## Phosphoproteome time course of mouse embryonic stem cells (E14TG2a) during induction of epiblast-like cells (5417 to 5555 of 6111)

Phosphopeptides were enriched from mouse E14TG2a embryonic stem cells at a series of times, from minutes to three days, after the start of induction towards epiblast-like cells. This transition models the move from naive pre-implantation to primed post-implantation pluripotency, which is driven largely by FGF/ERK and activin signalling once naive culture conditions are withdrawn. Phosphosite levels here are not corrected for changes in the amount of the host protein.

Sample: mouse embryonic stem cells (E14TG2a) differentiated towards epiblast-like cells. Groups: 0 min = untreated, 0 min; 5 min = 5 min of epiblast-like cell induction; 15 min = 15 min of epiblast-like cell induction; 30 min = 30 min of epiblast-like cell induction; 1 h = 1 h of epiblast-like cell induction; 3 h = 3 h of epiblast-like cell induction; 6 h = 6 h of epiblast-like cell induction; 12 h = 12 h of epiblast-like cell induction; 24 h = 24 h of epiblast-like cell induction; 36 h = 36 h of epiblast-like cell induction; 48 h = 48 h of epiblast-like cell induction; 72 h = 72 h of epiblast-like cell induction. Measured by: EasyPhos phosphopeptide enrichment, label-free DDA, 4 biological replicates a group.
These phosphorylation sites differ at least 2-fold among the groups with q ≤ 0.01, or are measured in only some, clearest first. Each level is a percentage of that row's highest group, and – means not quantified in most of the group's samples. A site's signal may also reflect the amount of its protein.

gene,residue,protein_id,protein,0 min,5 min,15 min,30 min,1 h,3 h,6 h,12 h,24 h,36 h,48 h,72 h
Add1,S613,Q9QYC0,Alpha-adducin,26,–,91,95,100,–,22,34,12,21,13,–
Gga2,S12,Q6P5E6,ADP-ribosylation factor-binding protein GGA2,44,85,100,94,99,77,40,–,46,50,70,–
Dhx9,S136,O70133,ATP-dependent RNA helicase A,83,100,95,73,59,66,53,58,74,61,80,44
Myl12b,S20,Q3THE2,Myosin regulatory light chain 12B,42,72,47,89,70,51,45,50,64,68,65,100
Nom1,S260,Q3UFM5,Nucleolar MIF4G domain-containing protein 1,35,–,37,57,35,42,50,55,63,100,77,39
Scaf1,S442,Q5U4C3,"Splicing factor, arginine/serine-rich 19",100,73,–,73,61,63,–,50,47,–,–,78
Znf516,S972,Q7TSH3,Zinc finger protein 516,78,73,100,79,54,60,80,58,85,47,43,50
Gsk3b,S9,Q9WV60,Glycogen synthase kinase-3 beta,55,100,68,69,60,50,48,56,–,26,31,–
Mki67,S162,E9PVX6,Proliferation marker protein Ki-67,39,53,70,42,46,62,84,45,100,92,78,79
Mki67,S2649,E9PVX6,Proliferation marker protein Ki-67,42,59,55,46,62,83,99,73,84,94,99,100
Sltm,S97,Q8CH25,SAFB-like transcription modulator,50,35,47,40,46,56,52,51,55,48,46,100
Stx4,S117,P70452,Syntaxin-4,98,85,100,67,59,78,63,71,83,48,64,98
Bbx,S242,Q8VBW5,HMG box transcription factor BBX,–,100,88,100,99,35,–,–,–,–,51,–
Ube2o,S836,Q6ZPJ3,(E3-independent) E2 ubiquitin-conjugating enzyme UBE2O,66,77,80,87,80,36,37,44,64,100,71,59
Etv5,S94,Q9CXC9,ETS translocation variant 5,–,–,–,26,37,100,71,48,39,50,60,68
Rictor,S1306 and/or T1309,Q6QI06,Rapamycin-insensitive companion of mTOR,100,–,–,–,–,–,–,36,–,–,–,–
Map4,S512,P27546,Microtubule-associated protein 4,100,61,45,54,99,78,91,71,62,55,40,52
Tut7,S884 and/or S891,Q5BLK4,Terminal uridylyltransferase 7,90,75,76,100,100,83,76,75,72,58,47,85
Ngfr,S311,Q9Z0W1,Tumor necrosis factor receptor superfamily member 16,32,30,22,15,15,32,33,100,38,25,11,–
Rtn4,S885,Q99P72,Reticulon-4,87,100,67,–,–,39,39,38,–,42,50,39
Arvcf,S269,P98203,Splicing regulator ARVCF,84,88,72,82,70,60,61,100,99,54,48,42
Mdc1,T1015 and/or S1017,Q5PSV9,Mediator of DNA damage checkpoint protein 1,–,–,–,–,–,39,69,60,81,93,96,100
Helb,S1015,Q6NVF4,DNA helicase B,75,80,62,100,76,78,67,78,59,43,48,42
Clasp1,S676,Q80TV8,CLIP-associating protein 1,–,–,13,–,–,–,–,17,–,–,68,100
Klhdc4,S418,Q921I2,Kelch domain-containing protein 4,45,52,–,44,45,–,55,45,52,71,91,100
Adat1,S207,Q9JHI2,tRNA-specific adenosine deaminase 1,40,100,67,–,–,–,–,–,–,–,–,–
Mrtfb,S225,P59759,Myocardin-related transcription factor B,18,74,100,59,40,24,–,8,25,17,–,17
Atm,S1987,Q62388,Serine-protein kinase ATM,80,65,48,59,68,63,48,60,52,41,100,86
Vrk3,S55,Q8K3G5,Serine/threonine-protein kinase VRK3,75,95,100,82,58,55,63,52,86,81,47,42
Plekhg1,S642,F6S200,"Pleckstrin homology domain containing, family G (with RhoGef domain) member 1",–,–,–,–,35,51,42,53,100,63,44,–
Wnk1,S2140,P83741,Serine/threonine-protein kinase WNK1,–,100,100,–,95,95,76,52,73,44,–,–
Bend4,S448,P86174,BEN domain-containing protein 4,–,100,97,–,45,–,–,–,–,–,–,–
Ep400,S923,Q8CHI8,E1A-binding protein p400,60,59,49,47,51,42,49,58,58,62,100,80
Tab3,S389,Q571K4,TGF-beta-activated kinase 1 and MAP3K7-binding protein 3,75,70,76,69,86,100,84,80,72,62,56,37
Lpin3,S198,Q99PI4,Phosphatidate phosphatase LPIN3,59,–,–,–,28,–,23,36,59,32,100,96
Kiaa1328,S549,Q6NZK5,Protein hinderin,100,64,63,60,67,46,58,–,39,–,–,–
Nhsl3,S339,A2A7S8,NHS-like protein 3,67,70,74,63,79,94,93,100,78,37,38,36
Ncor2,T1406,Q9WU42,Nuclear receptor corepressor 2,99,46,45,72,82,94,94,99,81,65,55,100
Zmym3,S192,Q9JLM4,Zinc finger MYM-type protein 3,64,48,41,100,48,55,38,44,23,43,17,–
Srrm2,S1414,Q8BTI8,Serine/arginine repetitive matrix protein 2,53,46,38,49,40,55,53,73,65,100,74,72
Cic,S1080,Q924A2,Protein capicua homolog,100,96,87,98,85,73,57,48,54,70,46,65
Znf48,S12,Q3US17,Zinc finger protein 48,100,77,85,62,41,67,61,73,44,40,55,53
Wrnip1,S65,Q91XU0,ATPase WRNIP1,53,52,51,50,55,51,53,53,45,45,67,100
Gba2,S893,Q69ZF3,Non-lysosomal glucosylceramidase,73,91,100,75,61,61,55,76,59,61,37,36
Znf423,S621,Q80TS5,Zinc finger protein 423,–,–,–,–,–,–,–,54,23,42,17,100
Pi4ka,S263,E9Q3L2,Phosphatidylinositol 4-kinase alpha,100,70,58,80,67,61,62,96,52,39,43,69
Tp53bp1,S967,P70399,TP53-binding protein 1,–,38,36,40,–,–,–,48,45,76,100,92
Wbp11,S600,Q923D5,WW domain-binding protein 11,–,93,–,100,51,–,–,–,–,–,–,–
Cdc5l,T373 and/or T377,Q6A068,Cell division cycle 5-like protein,56,44,41,99,94,100,79,79,85,100,93,75
Dido1,S1035,Q8C9B9,Death-inducer obliterator 1,62,62,53,61,69,61,64,89,100,79,74,49
Lsm11,S281,Q8BUV6,U7 snRNA-associated Sm-like protein LSm11,43,55,47,54,51,36,61,64,59,–,100,82
Trim28,S689,Q62318,Transcription intermediary factor 1-beta,–,–,–,–,24,–,–,–,–,–,100,47
Znf148,S665,Q61624,Zinc finger protein 148,26,94,100,88,51,80,100,85,65,48,–,–
Rbm39,S334,Q8VH51,RNA-binding protein 39,91,100,73,94,72,60,63,44,46,53,68,97
Dapk3,S313,O54784,Death-associated protein kinase 3,56,44,40,49,45,39,54,79,82,86,100,54
Camsap2,S1248 and/or T1251,Q8C1B1,Calmodulin-regulated spectrin-associated protein 2,88,88,100,40,54,57,64,59,87,69,49,76
Phldb1,T518,Q6PDH0,Pleckstrin homology-like domain family B member 1,28,–,–,–,23,24,27,100,37,44,9,24
Myh10,S1937,Q61879,Myosin-10,40,–,–,–,–,–,–,–,53,52,95,100
Osbpl10,S58,S4R1M9,Oxysterol-binding protein-related protein 10,75,79,45,57,50,–,63,63,100,–,41,37
Phc1,S792,Q64028,Polyhomeotic-like protein 1,100,73,71,53,36,–,51,44,46,44,41,48
Plekhh1,S564,Q80TI1,Pleckstrin homology domain-containing family H member 1,–,–,–,31,71,–,100,100,–,–,–,–
Bclaf1,T305,Q8K019,Bcl-2-associated transcription factor 1,46,56,56,59,54,69,82,63,82,100,76,82
Xrcc1,S228,Q60596,DNA repair protein XRCC1,95,–,37,39,–,46,36,55,63,56,100,70
Spp1,S290,P10923,Osteopontin,56,41,44,37,100,44,31,79,84,16,16,–
Mtmr2,S21 and/or S24,Q9Z2D1,"Phosphatidylinositol-3,5-bisphosphate 3-phosphatase MTMR2",63,25,52,–,48,50,49,100,63,64,–,45
Smarca4,S332,Q3TKT4,SWI/SNF-related matrix-associated actin-dependent regulator of chromatin subfamily A member 4,99,55,63,55,22,–,54,55,79,95,91,100
Prrc2a,T1085,Q7TSC1,Protein PRRC2A,32,21,42,–,–,46,–,62,28,–,100,–
Ptpn23,S1179,Q6PB44,Tyrosine-protein phosphatase non-receptor type 23,–,56,48,53,50,63,78,91,79,100,74,51
Add1,T429,Q9QYC0,Alpha-adducin,100,68,58,58,92,53,63,75,67,33,24,–
Trappc12,S309,Q8K2L8,Trafficking protein particle complex subunit 12,40,62,64,76,83,88,79,96,100,91,83,84
Cby1,S26,Q9D1C2,Protein chibby homolog 1,51,39,–,–,–,–,–,50,45,64,100,92
Iws1,S309,Q8C1D8,Protein IWS1 homolog,70,85,72,44,54,100,78,91,70,90,97,93
Tgif1,S157 and/or S162,P70284,Homeobox protein TGIF1,62,88,82,100,79,57,60,51,53,50,43,44
Otud4,S1000,B2RRE7,OTU domain-containing protein 4,51,45,49,53,63,42,49,46,74,100,77,94
Nvl,S154,Q9DBY8,Nuclear valosin-containing protein-like,–,–,–,–,–,–,–,–,–,100,66,48
Map1a,S895,Q9QYR6,Microtubule-associated protein 1A,40,–,31,–,35,35,51,53,51,54,100,68
Shroom4,S778,Q1W617,Protein Shroom4,–,–,–,–,–,–,–,49,75,100,100,53
Bclaf1,S529,Q8K019,Bcl-2-associated transcription factor 1,82,70,39,61,52,100,93,83,79,95,93,75
Tex264,T303,E9Q137,Testis-expressed protein 264 homolog,81,67,71,100,68,63,76,75,53,25,–,30
Gtse1,S318,Q8R080,G2 and S phase-expressed protein 1,61,–,–,–,–,27,67,100,87,40,–,–
Aff4,S698 and/or S701,Q9ESC8,AF4/FMR2 family member 4,63,80,84,100,99,69,71,82,88,96,55,44
Tmem185b,S333,Q8R3R5,Transmembrane protein 185B,78,82,81,72,78,96,86,90,100,99,48,42
Ptpn13,S890,Q64512,Tyrosine-protein phosphatase non-receptor type 13,–,–,–,–,–,–,–,–,–,–,36,100
Hirip3,S153,Q8BLH7,HIRA-interacting protein 3,58,66,53,80,67,49,43,60,90,100,91,56
Ptpn14,S620,Q62130,Tyrosine-protein phosphatase non-receptor type 14,–,–,–,–,–,–,–,28,46,83,81,100
Ahdc1,S593,Q6PAL7,Transcription factor Gibbin,–,40,62,54,62,36,40,51,59,65,100,95
Smc5,S35,Q8CG46,Structural maintenance of chromosomes protein 5,–,65,100,58,–,–,–,–,–,39,–,–
Ctu2,S200,Q3U308,Cytoplasmic tRNA 2-thiolation protein 2,77,59,74,50,52,54,78,83,96,89,100,91
Iqce,S757 and/or S760,Q6PCQ0,IQ domain-containing protein E,77,–,–,–,–,37,54,82,75,–,67,100
Usp20,S134,Q8C6M1,Ubiquitin carboxyl-terminal hydrolase 20,92,67,78,87,95,89,76,100,65,49,51,73
Mllt10,S682,O54826,Protein AF-10,–,26,49,21,–,–,94,80,26,–,100,60
Pds5b,S1255,Q4VA53,Sister chromatid cohesion protein PDS5 homolog B,42,100,90,91,92,82,68,70,77,63,75,52
Rif1,S376,Q6PR54,Telomere-associated protein RIF1,–,51,47,39,45,41,43,47,89,100,84,47
Ddx24,S170,Q9ESV0,ATP-dependent RNA helicase DDX24,62,48,50,51,50,54,71,62,54,100,90,75
Arhgap5,S968,P97393,Rho GTPase-activating protein 5,–,60,60,68,100,36,44,–,–,37,–,–
Ncapd2,T1329,Q8K2Z4,Condensin complex subunit 1,83,85,100,39,73,76,82,43,74,60,58,99
Ilrun,S265,Q3TT38,Protein ILRUN,–,–,100,99,99,53,50,40,–,67,–,–
Snx29,S452,Q9D3S3,Sorting nexin-29,44,55,–,39,38,–,63,98,100,88,62,55
Knl1,S1627,Q66JQ7,Outer kinetochore KNL1 complex subunit KNL1,–,98,79,100,43,–,–,–,–,69,–,39
Arfgap1,S155,Q9EPJ9,ADP-ribosylation factor GTPase-activating protein 1,–,95,81,96,100,–,–,–,42,57,43,–
Phc1,S651,Q64028,Polyhomeotic-like protein 1,79,84,68,99,100,72,69,60,50,46,41,45
Shroom4,S657,Q1W617,Protein Shroom4,–,–,–,–,–,–,–,33,46,93,100,73
Kdm1a,T105,Q6ZQ88,Lysine-specific histone demethylase 1A,59,28,–,–,–,–,51,64,55,40,100,62
Gzf1,S193 and/or T196,Q4VBD9,GDNF-inducible zinc finger protein 1,–,39,–,–,46,47,–,–,82,100,75,80
Sall4,S798,Q8BX22,Sal-like protein 4,73,59,52,53,45,50,59,90,84,98,100,69
Tbc1d13,S183,Q8R3D1,TBC1 domain family member 13,–,41,39,46,68,58,100,76,–,27,–,14
Hirip3,T141,Q8BLH7,HIRA-interacting protein 3,43,79,63,64,74,63,43,59,98,100,86,84
Rabep1,S407,O35551,Rab GTPase-binding effector protein 1,98,56,43,59,51,50,53,81,80,95,100,80
Htatsf1,S404,Q8BGC0,17S U2 SnRNP complex component HTATSF1,43,100,78,–,–,–,–,–,–,–,–,–
Ttn,S33915,A2ASS6,Titin,–,–,–,–,–,–,–,–,51,100,82,37
Pkn2,T537,Q8BWW9,Serine/threonine-protein kinase N2,84,83,83,38,74,61,73,51,75,100,67,51
Ctnnd1,S352,P30999,Catenin delta-1,78,58,51,49,50,46,60,73,84,100,77,88
Kmt2b,S1886,O08550,Histone-lysine N-methyltransferase 2B,24,81,100,75,69,23,–,–,–,–,–,–
Rabgef1,S132,Q9JM13,Rab5 GDP/GTP exchange factor,71,100,88,59,–,–,–,–,39,48,–,–
Cmc2,S71,Q8K199,COX assembly mitochondrial protein 2 homolog,–,49,40,–,–,–,–,–,–,–,100,–
Prp4k,S580,Q61136,Serine/threonine-protein kinase PRP4 homolog,82,41,42,70,95,92,89,100,64,70,98,97
Bbx,S348,Q8VBW5,HMG box transcription factor BBX,–,–,–,–,–,–,41,62,100,78,–,59
Rbsn,S214,Q80Y56,Rabenosyn-5,–,65,52,39,88,100,22,50,72,27,64,36
Mecp2,S357,Q9Z2D6,Methyl-CpG-binding protein 2,–,34,94,67,100,62,–,–,–,–,–,–
Lmo7,S1191,E9PYF4,LIM domain only 7,–,–,–,100,78,37,53,63,74,38,–,–
Rbm39,S337,Q8VH51,RNA-binding protein 39,94,92,75,97,75,62,65,45,47,54,70,100
Tet1,S854,Q3URK3,Methylcytosine dioxygenase TET1,100,92,78,84,51,47,39,37,74,65,68,78
Osbp,S191,Q3B7Z2,Oxysterol-binding protein 1,63,68,45,–,38,45,44,51,45,49,100,89
Irf2bpl,S638,Q8K3X4,Probable E3 ubiquitin-protein ligase IRF2BPL,100,50,50,40,69,90,87,97,65,43,48,55
Fam117b,S190,Q3U3E2,Protein FAM117B,56,52,50,64,46,49,65,88,96,100,88,56
Raph1,S899,F2Z3U3,Ras association (RalGDS/AF-6) and pleckstrin homology domains 1,84,84,76,78,66,63,55,44,57,62,81,100
Gpatch4,T198,Q3TFK5,G patch domain-containing protein 4,–,–,–,39,40,49,48,41,45,56,76,100
Phldb2,S363,Q8K1N2,Pleckstrin homology-like domain family B member 2,49,56,70,40,48,70,100,82,63,–,–,–
Morc2a,S614,Q69ZX6,ATPase MORC2A,60,54,47,55,60,46,45,52,60,72,100,68
Ikzf5,S312,Q8BU00,Zinc finger protein Pegasus,64,70,85,61,65,100,83,80,44,46,47,44
Mki67,S217,E9PVX6,Proliferation marker protein Ki-67,–,57,–,–,–,–,38,38,73,86,83,100
Wdr62,S1232,Q3U3T8,WD repeat-containing protein 62,–,91,96,100,74,39,–,–,–,–,–,–
Wdhd1,S821,P59328,WD repeat and HMG-box DNA-binding protein 1,38,60,65,100,87,81,73,60,67,69,87,68
Usp20,S132,Q8C6M1,Ubiquitin carboxyl-terminal hydrolase 20,81,59,74,77,100,92,67,95,62,43,51,75
Tacc2,S419,Q9JJG0,Transforming acidic coiled-coil-containing protein 2,66,56,58,48,58,54,54,59,52,44,91,100
Patj,S482,Q63ZW7,InaD-like protein,–,–,–,–,–,–,31,29,50,45,57,100
Taf1d,S39,Q9D4V4,TATA box-binding protein-associated factor RNA polymerase I subunit D,48,50,52,44,48,55,62,76,64,90,100,78
Ccnf,S546,P51944,Cyclin-F,52,46,43,100,51,36,54,50,63,64,17,–
Bcl11a,T208,Q9QYE3,BCL11 transcription factor A,–,–,–,–,–,–,–,–,43,100,66,87